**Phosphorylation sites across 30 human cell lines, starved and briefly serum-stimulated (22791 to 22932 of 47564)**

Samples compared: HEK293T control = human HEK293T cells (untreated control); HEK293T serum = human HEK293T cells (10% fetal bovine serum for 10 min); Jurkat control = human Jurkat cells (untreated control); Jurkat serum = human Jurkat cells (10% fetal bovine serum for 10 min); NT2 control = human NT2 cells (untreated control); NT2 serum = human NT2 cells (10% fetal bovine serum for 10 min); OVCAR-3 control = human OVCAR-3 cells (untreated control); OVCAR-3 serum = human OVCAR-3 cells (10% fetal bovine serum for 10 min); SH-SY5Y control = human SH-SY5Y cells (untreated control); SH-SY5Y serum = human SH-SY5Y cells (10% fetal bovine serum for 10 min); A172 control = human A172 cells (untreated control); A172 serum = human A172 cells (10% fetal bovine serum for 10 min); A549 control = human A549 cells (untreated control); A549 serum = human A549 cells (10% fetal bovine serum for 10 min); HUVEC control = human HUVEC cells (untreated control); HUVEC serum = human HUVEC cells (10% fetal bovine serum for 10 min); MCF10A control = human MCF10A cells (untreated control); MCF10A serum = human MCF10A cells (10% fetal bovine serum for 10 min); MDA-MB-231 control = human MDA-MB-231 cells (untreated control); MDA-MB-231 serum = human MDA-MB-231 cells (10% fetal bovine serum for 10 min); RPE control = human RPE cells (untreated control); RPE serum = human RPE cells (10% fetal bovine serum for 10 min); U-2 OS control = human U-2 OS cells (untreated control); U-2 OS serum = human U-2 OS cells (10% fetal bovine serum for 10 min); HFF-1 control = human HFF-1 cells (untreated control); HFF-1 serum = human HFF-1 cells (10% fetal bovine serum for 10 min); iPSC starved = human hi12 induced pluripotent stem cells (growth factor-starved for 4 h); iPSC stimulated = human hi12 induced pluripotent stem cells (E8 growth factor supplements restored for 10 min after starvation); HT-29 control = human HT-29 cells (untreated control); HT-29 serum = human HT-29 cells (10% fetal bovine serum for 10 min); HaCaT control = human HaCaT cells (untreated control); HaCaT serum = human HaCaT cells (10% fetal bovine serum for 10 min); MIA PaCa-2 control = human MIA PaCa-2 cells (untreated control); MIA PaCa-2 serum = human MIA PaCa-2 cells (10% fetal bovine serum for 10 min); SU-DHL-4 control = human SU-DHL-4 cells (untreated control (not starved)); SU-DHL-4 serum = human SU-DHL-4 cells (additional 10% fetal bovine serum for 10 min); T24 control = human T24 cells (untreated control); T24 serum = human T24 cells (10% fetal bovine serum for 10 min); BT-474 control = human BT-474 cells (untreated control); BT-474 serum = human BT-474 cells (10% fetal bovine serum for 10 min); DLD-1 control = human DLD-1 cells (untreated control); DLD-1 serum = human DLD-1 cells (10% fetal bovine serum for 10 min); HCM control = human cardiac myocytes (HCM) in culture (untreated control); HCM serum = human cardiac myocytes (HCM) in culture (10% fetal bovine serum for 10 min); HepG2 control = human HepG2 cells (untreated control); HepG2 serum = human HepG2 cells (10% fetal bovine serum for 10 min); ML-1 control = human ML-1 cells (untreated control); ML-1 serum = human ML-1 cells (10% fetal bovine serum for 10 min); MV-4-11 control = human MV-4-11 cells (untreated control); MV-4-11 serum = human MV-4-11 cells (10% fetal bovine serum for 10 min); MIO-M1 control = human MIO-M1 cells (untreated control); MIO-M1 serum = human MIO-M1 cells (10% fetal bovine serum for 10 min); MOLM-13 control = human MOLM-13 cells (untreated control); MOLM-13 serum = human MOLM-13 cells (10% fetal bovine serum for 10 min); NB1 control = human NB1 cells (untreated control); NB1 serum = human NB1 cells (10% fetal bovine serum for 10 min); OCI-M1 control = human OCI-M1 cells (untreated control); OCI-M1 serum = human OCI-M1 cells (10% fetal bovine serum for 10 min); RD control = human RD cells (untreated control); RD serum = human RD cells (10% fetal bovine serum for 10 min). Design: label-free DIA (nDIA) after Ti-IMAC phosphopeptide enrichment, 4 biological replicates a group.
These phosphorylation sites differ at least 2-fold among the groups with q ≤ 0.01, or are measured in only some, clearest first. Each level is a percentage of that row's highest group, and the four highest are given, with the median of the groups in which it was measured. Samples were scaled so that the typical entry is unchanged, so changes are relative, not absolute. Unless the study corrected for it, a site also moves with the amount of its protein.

Gene name,Site,Accession,Protein name,Levels
CD2AP,S582,Q9Y5K6,CD2-associated protein,"HT-29 serum (100), HT-29 control (89), SU-DHL-4 control (88), SU-DHL-4 serum (81), median of 20 (16)"
NOL9,S97,Q5SY16,Polynucleotide 5'-hydroxyl-kinase NOL9,"HepG2 control (100), MIA PaCa-2 serum (75), DLD-1 serum (72), DLD-1 control (63), median of 26 (34)"
EEF1D,S44,P29692,Elongation factor 1-delta,"NT2 serum (100), NT2 control (95), iPSC starved (63), ML-1 serum (51), median of 38 (21)"
U2SURP,S238,O15042,U2 snRNP-associated SURP motif-containing protein,"Jurkat serum (100), MV-4-11 serum (96), MV-4-11 control (94), OCI-M1 control (79), median of 20 (35)"
ATAD3A,S321,Q9NVI7,ATPase family AAA domain-containing protein 3A,"MIA PaCa-2 serum (100), OCI-M1 serum (99), OCI-M1 control (95), HepG2 control (83), median of 60 (32)"
TNIK,S610,Q9UKE5,TRAF2 and NCK-interacting protein kinase,"HCM control (100), HCM serum (84), HT-29 control (67), NB1 serum (23), median of 24 (5)"
ATXN2,S865,Q99700,Ataxin-2,"HFF-1 serum (100), HCM serum (99), MIA PaCa-2 serum (97), HepG2 serum (85), median of 58 (40)"
MAVS,T121,Q7Z434,Mitochondrial antiviral-signaling protein,"HepG2 serum (100), HaCaT serum (65), HCM serum (64), BT-474 serum (60), median of 18 (33)"
DFFB,S127,O76075,DNA fragmentation factor subunit beta,"OCI-M1 serum (100), OCI-M1 control (65), HEK293T control (55), HEK293T serum (38), median of 8 (21)"
SDCBP,S6,O00560,Syntenin-1,"MCF10A control (100), MCF10A serum (99), HCM control (97), HUVEC control (93), median of 58 (25)"
SKIC2,S256,Q15477,Superkiller complex protein 2,"HFF-1 control (100), HFF-1 serum (92), HUVEC control (83), HUVEC serum (76), median of 60 (26)"
CALHM5,S238,Q8N5C1,Calcium homeostasis modulator protein 5,"HUVEC serum (100), HUVEC control (64), HFF-1 control (29), HFF-1 serum (27), median of 12 (13)"
FOXO3B,S160,A0A2Z4LIS9,Forkhead box protein O3B,"NB1 control (100), NB1 serum (70), iPSC starved (21), SH-SY5Y serum (16), median of 12 (13)"
RAB11B,S78,Q15907,Ras-related protein Rab-11B,"MCF10A control (100), HT-29 serum (97), HT-29 control (86), NB1 serum (84), median of 60 (38)"
BCL10,S134,O95999,B-cell lymphoma/leukemia 10,"RD control (100), RD serum (76), ML-1 control (42), MIO-M1 control (31), median of 28 (8)"
AHNAK,S1391,Q09666,Neuroblast differentiation-associated protein AHNAK,"HFF-1 serum (100), HFF-1 control (82), MIO-M1 serum (56), OVCAR-3 control (31), median of 10 (29)"
NFATC3,S269,Q12968,"Nuclear factor of activated T-cells, cytoplasmic 3","Jurkat control (100), Jurkat serum (89), MV-4-11 serum (56), MV-4-11 control (47), median of 10 (15)"
ZNF503,T99,Q96F45,Zinc finger protein 503,"OVCAR-3 serum (100), RPE serum (83), A172 serum (49), HEK293T serum (46), median of 16 (10)"
ULK1,T456,O75385,Serine/threonine-protein kinase ULK1,"OVCAR-3 serum (100), A172 serum (94), A172 control (73), OVCAR-3 control (59), median of 16 (18)"
PRRT3,S798,Q5FWE3,Proline-rich transmembrane protein 3,"HFF-1 control (100), OVCAR-3 control (97), RPE control (94), A172 control (86), median of 16 (38)"
CTDSPL,S89,O15194,CTD small phosphatase-like protein,"DLD-1 serum (100), HFF-1 serum (66), NB1 control (42), HaCaT serum (40), median of 30 (13)"
LIN28A,T202,Q9H9Z2,Protein lin-28 homolog A,"NT2 serum (100), iPSC stimulated (88), iPSC starved (59), NT2 control (<1)"
L3MBTL2,S73,Q969R5,Lethal(3)malignant brain tumor-like protein 2,"Jurkat serum (100), MV-4-11 serum (91), Jurkat control (83), MV-4-11 control (81), median of 34 (38)"
BAZ2A,T548,Q9UIF9,Bromodomain adjacent to zinc finger domain protein 2A,"OCI-M1 control (100), Jurkat serum (92), OCI-M1 serum (83), DLD-1 serum (82), median of 18 (14)"
MPHOSPH9,S937,Q99550,M-phase phosphoprotein 9,"Jurkat control (100), HEK293T control (99), SU-DHL-4 control (70), SU-DHL-4 serum (59), median of 44 (9)"
BOD1L1,S2501,Q8NFC6,Biorientation of chromosomes in cell division protein 1-like 1,"SU-DHL-4 control (100), SH-SY5Y control (84), SU-DHL-4 serum (83), SH-SY5Y serum (79), median of 60 (35)"
FASN,T2204,P49327,Fatty acid synthase,"MCF10A control (100), MCF10A serum (81), NB1 serum (67), NB1 control (64), median of 60 (19)"
OXR1,S294,Q8N573,Oxidation resistance protein 1,"MOLM-13 serum (100), MOLM-13 control (83), HCM serum (67), HCM control (60), median of 30 (19)"
PSD3,S545,Q9NYI0,PH and SEC7 domain-containing protein 3,"HCM control (100), HCM serum (56), RD serum (38), RD control (37), median of 10 (7)"
USP24,S1371,Q9UPU5,Ubiquitin carboxyl-terminal hydrolase 24,"SU-DHL-4 serum (100), HT-29 serum (48), SU-DHL-4 control (46), RD serum (43), median of 20 (21)"
AHDC1,S46,Q5TGY3,Transcription factor Gibbin,"MIO-M1 control (100), RD control (99), ML-1 control (93), NT2 control (87), median of 60 (32)"
ARHGAP1,S51,Q07960,Rho GTPase-activating protein 1,"HFF-1 control (100), HCM serum (96), HFF-1 serum (93), HCM control (83), median of 60 (24)"
BCAR3,S24,O75815,Breast cancer anti-estrogen resistance protein 3,"RD control (100), RD serum (72), MIO-M1 control (54), MIA PaCa-2 serum (37), median of 22 (17)"
ZYX,S44,Q15942,Zyxin,"HCM control (100), HCM serum (19), HFF-1 control (16), HFF-1 serum (4), median of 10 (3)"
PROSER1,T162,Q86XN7,Proline and serine-rich protein 1,"Jurkat control (100), NT2 control (89), SH-SY5Y control (81), HEK293T serum (70), median of 24 (42)"
MCM2,S13,P49736,DNA replication licensing factor MCM2,"A549 control (100), HEK293T control (93), HEK293T serum (92), A549 serum (90), median of 60 (43)"
XRN2,S485,Q9H0D6,5'-3' exoribonuclease 2,"A549 control (100), A549 serum (81), iPSC starved (70), HepG2 control (67), median of 60 (24)"
CDK13,T1226,Q14004,Cyclin-dependent kinase 13,"SU-DHL-4 serum (100), BT-474 serum (95), MV-4-11 serum (64), SU-DHL-4 control (60), median of 34 (23)"
RACGAP1,S206,Q9H0H5,Rac GTPase-activating protein 1,"MIO-M1 control (100), ML-1 serum (92), A549 serum (73), BT-474 control (72), median of 32 (12)"
VPS13D,T1761,Q5THJ4,Intermembrane lipid transfer protein VPS13D,"Jurkat serum (100), OVCAR-3 serum (90), Jurkat control (88), U-2 OS serum (75), median of 54 (20)"
WEE1,T187,P30291,Wee1-like protein kinase,"iPSC starved (100), iPSC stimulated (77), OVCAR-3 control (63), NT2 control (55), median of 38 (13)"
NCOR1,S2102,O75376,Nuclear receptor corepressor 1,"SU-DHL-4 control (100), SU-DHL-4 serum (80), MV-4-11 serum (78), MV-4-11 control (77), median of 58 (35)"
PSRC1,S70,Q6PGN9,Proline/serine-rich coiled-coil protein 1,"iPSC stimulated (100), iPSC starved (65), MDA-MB-231 serum (15), T24 serum (12), median of 32 (5)"
CDC42BPB,S1530,Q9Y5S2,Serine/threonine-protein kinase MRCK beta,"OVCAR-3 control (100), OVCAR-3 serum (84), HFF-1 serum (34), NB1 control (32), median of 44 (9)"
ATXN1L,T330,P0C7T5,Ataxin-1-like,"HepG2 serum (100), BT-474 control (97), HepG2 control (94), MIO-M1 control (89), median of 60 (34)"
PLPPR3,T376,Q6T4P5,Phospholipid phosphatase-related protein type 3,"SH-SY5Y control (100), SH-SY5Y serum (76), NB1 control (59), iPSC stimulated (52), median of 14 (20)"
STUB1,S19 and/or S23,Q9UNE7,E3 ubiquitin-protein ligase CHIP,"HEK293T control (100), HEK293T serum (88), A172 control (67), NB1 serum (65), median of 60 (34)"
THUMPD3,S399,Q9BV44,tRNA (guanine(6)-N(2))-methyltransferase THUMP3,"MOLM-13 serum (100), MOLM-13 control (87), OCI-M1 serum (44), OCI-M1 control (42), median of 10 (19)"
LMNB2,S422,Q03252,Lamin-B2,"MCF10A control (100), HaCaT control (78), MCF10A serum (75), HaCaT serum (67), median of 60 (20)"
CAMSAP1,S722,Q5T5Y3,Calmodulin-regulated spectrin-associated protein 1,"DLD-1 serum (100), NB1 control (83), A172 control (75), A172 serum (74), median of 60 (36)"
KIFC3,S88,Q9BVG8,Kinesin-like protein KIFC3,"MDA-MB-231 control (100), MDA-MB-231 serum (98), MIO-M1 serum (59), HepG2 serum (59), median of 28 (15)"
AGGF1,S11,Q8N302,Angiogenic factor with G patch and FHA domains 1,"Jurkat control (100), Jurkat serum (86), MIA PaCa-2 serum (64), MIA PaCa-2 control (55), median of 58 (21)"
CDC7,T503,O00311,Cell division cycle 7-related protein kinase,"OCI-M1 control (100), Jurkat serum (82), Jurkat control (74), MOLM-13 control (68), median of 38 (19)"
RECQL5,S774,O94762,ATP-dependent DNA helicase Q5,"ML-1 control (100), ML-1 serum (90), OCI-M1 control (42), HaCaT control (37), median of 24 (20)"
NOL4,S353,O94818,Nucleolar protein 4,"SH-SY5Y control (100), SH-SY5Y serum (85), NB1 control (37), NB1 serum (33), median of 12 (3)"
CWF19L2,T562,Q2TBE0,CWF19-like protein 2,"HaCaT control (100), BT-474 control (65), T24 control (62), iPSC starved (59), median of 36 (31)"
BRSK2,S512,Q8IWQ3,Serine/threonine-protein kinase BRSK2,"NT2 serum (100), iPSC stimulated (61), A172 control (24), A172 serum (21), median of 10 (9)"
BTBD7,S794,Q9P203,BTB/POZ domain-containing protein 7,"MIO-M1 serum (100), MCF10A serum (100), ML-1 serum (53), HCM serum (42), median of 18 (12)"
AHCTF1,S528,Q8WYP5,Protein ELYS,"MIO-M1 serum (100), HepG2 serum (96), HT-29 control (96), MIO-M1 control (86), median of 60 (50)"
BRME1,S476,Q0VDD7,Break repair meiotic recombinase recruitment factor 1,"MIO-M1 control (100), MIO-M1 serum (79), RD control (66), RD serum (64), median of 24 (30)"
TOPORS,S585,Q9NS56,E3 ubiquitin-protein ligase Topors,"Jurkat serum (100), MIA PaCa-2 control (95), Jurkat control (93), T24 control (88), median of 60 (44)"
JPT2,T35,Q9H910,Jupiter microtubule associated homolog 2,"iPSC starved (100), iPSC stimulated (97), OVCAR-3 serum (78), OVCAR-3 control (69), median of 32 (15)"
CAMK2B,S146,Q13554,Calcium/calmodulin-dependent protein kinase type II subunit beta,"HCM control (100), HepG2 serum (92), HFF-1 control (88), HepG2 control (71), median of 12 (38)"
COL17A1,S70,Q9UMD9,Collagen alpha-1(XVII) chain,"MCF10A control (100), MCF10A serum (95), HaCaT serum (42), HaCaT control (41), median of 6 (41)"
SENP3,S188,Q9H4L4,Sentrin-specific protease 3,"OCI-M1 control (100), SU-DHL-4 serum (90), SU-DHL-4 control (84), HEK293T serum (79), median of 38 (15)"
AHNAK,S2926,Q09666,Neuroblast differentiation-associated protein AHNAK,"HepG2 serum (100), HaCaT serum (99), HaCaT control (69), T24 serum (55), median of 20 (31)"
FLG,S1804,P20930,Filaggrin,"OVCAR-3 control (100), OVCAR-3 serum (99), HaCaT control (16), HaCaT serum (11), median of 6 (11)"
BRPF1,T145,P55201,Peregrin,"SU-DHL-4 control (100), SU-DHL-4 serum (90), HEK293T control (36), NT2 control (33), median of 20 (15)"
PHLPP2,S1231,Q6ZVD8,PH domain leucine-rich repeat-containing protein phosphatase 2,"A172 control (100), MIO-M1 control (97), MIO-M1 serum (84), HepG2 serum (48), median of 20 (13)"
ERBIN,S1015,Q96RT1,Erbin,"HaCaT control (100), HaCaT serum (70), HT-29 serum (68), MIA PaCa-2 serum (57), median of 18 (8)"
PCM1,S1257,Q15154,Pericentriolar material 1 protein,"MOLM-13 control (100), MOLM-13 serum (81), OCI-M1 serum (75), OCI-M1 control (71), median of 18 (9)"
MKNK2,S440,Q9HBH9,MAP kinase-interacting serine/threonine-protein kinase 2,"HT-29 control (100), HT-29 serum (94), T24 control (48), ML-1 control (32), median of 20 (13)"
MKI67,S235,P46013,Proliferation marker protein Ki-67,"OVCAR-3 control (100), HEK293T control (84), OVCAR-3 serum (79), OCI-M1 serum (79), median of 36 (32)"
CYGB,T180,Q8WWM9,Cytoglobin,"HCM serum (100), HCM control (90), NB1 serum (20), NB1 control (19), median of 8 (15)"
DCTN2,Y6,Q13561,Dynactin subunit 2,"SU-DHL-4 serum (100), SU-DHL-4 control (84), OVCAR-3 serum (64), OVCAR-3 control (34), median of 8 (7)"
TNKS1BP1,S672,Q9C0C2,182 kDa tankyrase-1-binding protein,"HFF-1 control (100), HaCaT control (88), MCF10A control (83), HT-29 serum (82), median of 60 (29)"
APC2,S1022,O95996,Adenomatous polyposis coli protein 2,"NB1 control (100), NB1 serum (62), SH-SY5Y control (51), SH-SY5Y serum (40), median of 8 (8)"
FAM110C,S99,Q1W6H9,Protein FAM110C,"HaCaT control (100), HT-29 serum (77), HT-29 control (74), HaCaT serum (43), median of 10 (22)"
POGZ,S333,Q7Z3K3,Pogo transposable element with ZNF domain,"SH-SY5Y control (100), NT2 control (96), iPSC starved (88), HEK293T control (85), median of 60 (30)"
PICALM,S311,Q13492,Phosphatidylinositol-binding clathrin assembly protein,"HFF-1 serum (100), RPE serum (78), A549 serum (54), HCM serum (45), median of 26 (5)"
PRAM1,S298,Q96QH2,PML-RARA-regulated adapter molecule 1,"MOLM-13 control (100), MV-4-11 control (98), MV-4-11 serum (87), MOLM-13 serum (86), median of 6 (86)"
SRRM2,S1999,Q9UQ35,Serine/arginine repetitive matrix protein 2,"SU-DHL-4 control (100), SU-DHL-4 serum (88), HaCaT control (75), MIA PaCa-2 control (71), median of 16 (44)"
AAAS,T57,Q9NRG9,Aladin,"HaCaT control (100), HaCaT serum (71), MIA PaCa-2 control (55), MIA PaCa-2 serum (32), median of 32 (12)"
SORT1,S793,Q99523,Sortilin,"RPE serum (100), HepG2 serum (51), MDA-MB-231 serum (46), U-2 OS serum (40), median of 20 (5)"
ZMYND8,S547,Q9ULU4,MYND-type zinc finger-containing chromatin reader ZMYND8,"NT2 control (100), iPSC starved (90), NT2 serum (86), iPSC stimulated (86), median of 60 (35)"
SHROOM2,S422,Q13796,Protein Shroom2,"HUVEC control (100), NT2 serum (95), HUVEC serum (70), NT2 control (50), median of 24 (9)"
CNTROB,S128,Q8N137,Centrobin,"MCF10A control (100), MCF10A serum (65), HUVEC control (53), SU-DHL-4 control (33), median of 8 (25)"
TBC1D5,S791,Q92609,TBC1 domain family member 5,"A172 serum (100), T24 serum (72), MV-4-11 control (71), A549 serum (64), median of 40 (20)"
TRIP12,S1016,Q14669,E3 ubiquitin-protein ligase TRIP12,"MIA PaCa-2 control (100), MIA PaCa-2 serum (85), Jurkat control (78), Jurkat serum (52), median of 60 (27)"
EPHA3,Y779,P29320,Ephrin type-A receptor 3,"MIA PaCa-2 control (100), MIA PaCa-2 serum (81), OVCAR-3 serum (19), HaCaT serum (16), median of 12 (4)"
SART1,S112,O43290,U4/U6.U5 tri-snRNP-associated protein 1,"SU-DHL-4 control (100), SU-DHL-4 serum (68), NT2 control (61), MOLM-13 serum (36), median of 16 (17)"
MYO18A,S40,Q92614,Unconventional myosin-XVIIIa,"HepG2 control (100), HepG2 serum (87), MIO-M1 control (25), RPE serum (18), median of 30 (4)"
TSC2,S1371,P49815,Tuberin,"MIO-M1 serum (100), RPE serum (91), MDA-MB-231 serum (82), MCF10A control (76), median of 44 (21)"
ADD2,T711,P35612,Beta-adducin,"HT-29 control (100), RD serum (100), HT-29 serum (88), iPSC stimulated (87), median of 22 (34)"
LARP4B,S718,Q92615,La-related protein 4B,"HaCaT control (100), OCI-M1 control (79), HaCaT serum (76), RPE control (75), median of 60 (46)"
ATAD2B,S757,Q9ULI0,ATPase family AAA domain-containing protein 2B,"NB1 serum (100), SH-SY5Y control (95), NB1 control (92), SH-SY5Y serum (92), median of 22 (28)"
AJUBA,S237,Q96IF1,LIM domain-containing protein ajuba,"MDA-MB-231 serum (100), MDA-MB-231 control (94), T24 serum (55), ML-1 serum (32), median of 14 (13)"
CHD8,S1978,Q9HCK8,Chromodomain-helicase-DNA-binding protein 8,"BT-474 control (100), BT-474 serum (96), ML-1 serum (86), SH-SY5Y control (86), median of 60 (28)"
PKMYT1,S160,Q99640,Membrane-associated tyrosine- and threonine-specific cdc2-inhibitory kinase,"MIA PaCa-2 serum (100), MIA PaCa-2 control (81), HaCaT control (5), HaCaT serum (5), median of 10 (2)"
CHD4,T1549,Q14839,Chromodomain-helicase-DNA-binding protein 4,"NB1 control (100), NB1 serum (91), ML-1 control (83), NT2 serum (76), median of 60 (34)"
NOL6,S283,Q9H6R4,Nucleolar protein 6,"A549 control (100), MIA PaCa-2 control (96), HepG2 control (95), MIA PaCa-2 serum (91), median of 60 (30)"
MAPT,T522,P10636,Microtubule-associated protein tau,"NB1 control (100), NB1 serum (51), BT-474 control (10), A172 serum (8), median of 12 (4)"
SRRM2,S2011,Q9UQ35,Serine/arginine repetitive matrix protein 2,"MIA PaCa-2 serum (100), SU-DHL-4 control (90), SU-DHL-4 serum (80), HaCaT control (68), median of 16 (39)"
DOT1L,S455,Q8TEK3,"Histone-lysine N-methyltransferase, H3 lysine-79 specific","MV-4-11 control (100), MV-4-11 serum (78), SH-SY5Y serum (62), MOLM-13 serum (58), median of 22 (26)"
TMUB1,T92,Q9BVT8,Transmembrane and ubiquitin-like domain-containing protein 1,"HT-29 serum (100), HT-29 control (94), HaCaT serum (78), Jurkat control (66), median of 22 (23)"
COMMD4,S115,Q9H0A8,COMM domain-containing protein 4,"Jurkat control (100), Jurkat serum (75), U-2 OS control (67), RD control (60), median of 18 (17)"
NUFIP2,S608,Q7Z417,FMR1-interacting protein NUFIP2,"iPSC stimulated (100), RD control (94), iPSC starved (89), OVCAR-3 control (87), median of 48 (33)"
CHAMP1,S145,Q96JM3,Chromosome alignment-maintaining phosphoprotein 1,"NB1 serum (100), NB1 control (84), HepG2 serum (78), HepG2 control (76), median of 60 (42)"
CUL9,S2436,Q8IWT3,Cullin-9,"A172 serum (100), NB1 control (100), NB1 serum (99), A172 control (96), median of 58 (36)"
ZMYM4,T217,Q5VZL5,Zinc finger MYM-type protein 4,"SH-SY5Y serum (100), SH-SY5Y control (89), iPSC stimulated (77), SU-DHL-4 serum (73), median of 60 (37)"
JUP,S94,P14923,Junction plakoglobin,"HaCaT serum (100), HaCaT control (85), MCF10A serum (21), MCF10A control (16), median of 12 (11)"
DIDO1,S1030,Q9BTC0,Death-inducer obliterator 1,"HaCaT serum (100), BT-474 control (95), ML-1 serum (93), iPSC stimulated (91), median of 60 (31)"
HNRNPA2B1,S189,P22626,Heterogeneous nuclear ribonucleoproteins A2/B1,"SU-DHL-4 control (100), SU-DHL-4 serum (85), MOLM-13 serum (69), MOLM-13 control (64), median of 60 (31)"
TRAF7,S17,Q6Q0C0,E3 ubiquitin-protein ligase TRAF7,"RPE control (100), RPE serum (77), HaCaT control (73), MDA-MB-231 serum (56), median of 38 (28)"
EEF1A1,Y29,P68104,Elongation factor 1-alpha 1,"MOLM-13 control (100), MOLM-13 serum (94), SU-DHL-4 control (70), OCI-M1 control (65), median of 22 (18)"
SF3B2,T780,Q13435,Splicing factor 3B subunit 2,"MCF10A serum (100), MIA PaCa-2 serum (96), MCF10A control (90), A172 serum (90), median of 60 (52)"
DCUN1D5,S9,Q9BTE7,DCN1-like protein 5,"HEK293T control (100), HEK293T serum (92), MCF10A control (91), MCF10A serum (75), median of 60 (32)"
PTPN13,S1014,Q12923,Tyrosine-protein phosphatase non-receptor type 13,"NT2 control (100), ML-1 serum (96), HaCaT serum (84), ML-1 control (82), median of 24 (8)"
SYTL4,S289,Q96C24,Synaptotagmin-like protein 4,"OCI-M1 serum (100), HUVEC serum (89), HUVEC control (80), MDA-MB-231 control (80), median of 38 (38)"
DIDO1,S1456,Q9BTC0,Death-inducer obliterator 1,"HT-29 serum (100), BT-474 serum (70), MCF10A serum (68), HT-29 control (68), median of 60 (25)"
REPS1,S709,Q96D71,RalBP1-associated Eps domain-containing protein 1,"MDA-MB-231 serum (100), MDA-MB-231 control (95), HaCaT serum (71), HFF-1 serum (69), median of 58 (34)"
IBTK,T1181,Q9P2D0,Inhibitor of Bruton tyrosine kinase,"iPSC starved (100), iPSC stimulated (78), DLD-1 control (71), A549 control (68), median of 36 (21)"
ZXDC,S665,Q2QGD7,Zinc finger protein ZXDC,"NT2 control (100), HEK293T control (89), SU-DHL-4 control (86), SU-DHL-4 serum (77), median of 10 (30)"
ANKIB1,S737,Q9P2G1,Ankyrin repeat and IBR domain-containing protein 1,"HFF-1 control (100), OCI-M1 serum (71), OCI-M1 control (68), HFF-1 serum (68), median of 60 (29)"
SOX9,S494,P48436,Transcription factor SOX-9,"MIA PaCa-2 serum (100), HepG2 serum (80), MIA PaCa-2 control (73), U-2 OS serum (69), median of 16 (27)"
SETD2,S323,Q9BYW2,Histone-lysine N-methyltransferase SETD2,"MOLM-13 control (100), MOLM-13 serum (100), MDA-MB-231 serum (94), U-2 OS serum (90), median of 22 (50)"
TNRC6B,S1816,Q9UPQ9,Trinucleotide repeat-containing gene 6B protein,"HFF-1 control (100), RPE control (82), HUVEC control (54), iPSC starved (53), median of 60 (25)"
CNN2,S11,Q99439,Calponin-2,"HCM control (100), HT-29 control (74), HCM serum (62), MIO-M1 serum (50), median of 22 (16)"
MYO9B,T1183,Q13459,Unconventional myosin-IXb,"HCM serum (100), HFF-1 serum (85), HFF-1 control (57), HCM control (43), median of 16 (16)"
JUP,S125,P14923,Junction plakoglobin,"HaCaT serum (100), HaCaT control (59), BT-474 control (46), BT-474 serum (43), median of 26 (19)"
AEBP2,S206,Q6ZN18,Zinc finger protein AEBP2,"NT2 control (100), MOLM-13 serum (95), MOLM-13 control (85), NT2 serum (81), median of 60 (36)"
RAD50,S635,Q92878,DNA repair protein RAD50,"U-2 OS serum (100), SU-DHL-4 serum (66), MCF10A serum (56), U-2 OS control (56), median of 42 (10)"
NUP50,S208,Q9UKX7,Nuclear pore complex protein Nup50,"Jurkat serum (100), Jurkat control (90), BT-474 serum (54), DLD-1 serum (44), median of 30 (24)"
SAFB,S443,Q15424,Scaffold attachment factor B1,"Jurkat control (100), HEK293T control (84), Jurkat serum (83), NT2 serum (71), median of 26 (21)"
SUN2,S116,Q9UH99,SUN domain-containing protein 2,"HFF-1 control (100), HUVEC control (90), MV-4-11 serum (76), MV-4-11 control (71), median of 20 (27)"
L3MBTL3,S608,Q96JM7,Lethal(3)malignant brain tumor-like protein 3,"HEK293T control (100), NT2 serum (99), MIA PaCa-2 control (96), RD serum (89), median of 60 (32)"
NR1D1,S322,P20393,Nuclear receptor subfamily 1 group D member 1,"DLD-1 serum (100), U-2 OS serum (86), DLD-1 control (81), U-2 OS control (78), median of 40 (21)"
KLF10,S351,Q13118,Krueppel-like factor 10,"HaCaT control (100), HaCaT serum (81), U-2 OS control (69), HT-29 control (41), median of 16 (12)"
RET,S699,P07949,Proto-oncogene tyrosine-protein kinase receptor Ret,"MOLM-13 serum (100), MOLM-13 control (46), NT2 serum (26), MV-4-11 control (24), median of 10 (15)"
SEC61B,S17,P60468,Protein transport protein Sec61 subunit beta,"MCF10A control (100), MCF10A serum (80), HFF-1 control (77), HUVEC serum (73), median of 60 (38)"
SAMD11,S169,Q96NU1,Sterile alpha motif domain-containing protein 11,"NB1 control (100), NB1 serum (79), ML-1 control (44), ML-1 serum (32), median of 10 (17)"
SH2D3A,S197,Q9BRG2,SH2 domain-containing protein 3A,"NT2 control (100), NT2 serum (69), T24 control (27), ML-1 control (26), median of 14 (9)"